Title: Proteins released by human monocyte-derived M1-like macrophages during reperfusion after in vitro ischemia, with and without iRhom2 knockdown

Macrophages were differentiated toward an M1-like state from CD14+ blood monocytes and treated with siRNA against iRhom2 (RHBDF2) or a non-targeting control. They were then put through an in vitro ischemia/reperfusion protocol: cold storage in a preservation solution, then return to normal growth medium. Conditioned medium was collected after 1, 4 and 24 h of reperfusion. iRhom2 is an inactive rhomboid protein that escorts the sheddase TACE (ADAM17) to the cell surface and is needed for TNF release by macrophages.

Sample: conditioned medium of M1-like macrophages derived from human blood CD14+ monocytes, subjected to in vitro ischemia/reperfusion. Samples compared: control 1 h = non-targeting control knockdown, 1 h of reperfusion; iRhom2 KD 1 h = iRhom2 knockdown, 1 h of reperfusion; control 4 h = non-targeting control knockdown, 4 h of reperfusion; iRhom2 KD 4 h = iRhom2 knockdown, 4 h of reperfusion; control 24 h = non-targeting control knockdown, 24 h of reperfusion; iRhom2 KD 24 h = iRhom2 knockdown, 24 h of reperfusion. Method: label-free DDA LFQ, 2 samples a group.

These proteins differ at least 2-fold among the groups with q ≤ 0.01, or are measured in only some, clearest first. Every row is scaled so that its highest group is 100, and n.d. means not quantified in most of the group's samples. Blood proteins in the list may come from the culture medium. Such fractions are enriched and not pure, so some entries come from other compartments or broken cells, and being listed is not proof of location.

- SPP1; control 1 h = 2, iRhom2 KD 1 h = 2, control 4 h = 21, iRhom2 KD 4 h = 21, control 24 h = 100, iRhom2 KD 24 h = 78
- MMP7; control 1 h = 4, iRhom2 KD 1 h = 2, control 4 h = 19, iRhom2 KD 4 h = 16, control 24 h = 70, iRhom2 KD 24 h = 100
- APOE; control 1 h = 4, iRhom2 KD 1 h = 2, control 4 h = 15, iRhom2 KD 4 h = 22, control 24 h = 84, iRhom2 KD 24 h = 100
- PTGDS; control 1 h = 5, iRhom2 KD 1 h = 5, control 4 h = 23, iRhom2 KD 4 h = 22, control 24 h = 95, iRhom2 KD 24 h = 100
- CST3; control 1 h = 6, iRhom2 KD 1 h = 6, control 4 h = 20, iRhom2 KD 4 h = 17, control 24 h = 100, iRhom2 KD 24 h = 89
- MMP9; control 1 h = 9, iRhom2 KD 1 h = 8, control 4 h = 27, iRhom2 KD 4 h = 28, control 24 h = 100, iRhom2 KD 24 h = 88
- CHI3L1; control 1 h = 5, iRhom2 KD 1 h = 6, control 4 h = 27, iRhom2 KD 4 h = 31, control 24 h = 95, iRhom2 KD 24 h = 100
- ACP5; control 1 h = 14, iRhom2 KD 1 h = 15, control 4 h = 35, iRhom2 KD 4 h = 37, control 24 h = 91, iRhom2 KD 24 h = 100
- GAPDH; control 1 h = 96, iRhom2 KD 1 h = 100, control 4 h = 41, iRhom2 KD 4 h = 46, control 24 h = 27, iRhom2 KD 24 h = 28
- GM2A; control 1 h = 18, iRhom2 KD 1 h = 22, control 4 h = 26, iRhom2 KD 4 h = 30, control 24 h = 62, iRhom2 KD 24 h = 100

Typical macrophage secretory products climb steeply toward 24 h under both knockdown and control, including osteopontin, MMP9, MMP7, CHI3L1, apolipoprotein E, cystatin C and tartrate-resistant acid phosphatase. GAPDH follows the opposite course and is highest at 1 h. This cytosolic enzyme most likely leaks from cells damaged by the ischemic step, so conditioned medium here holds material from injured cells as well as true secretion.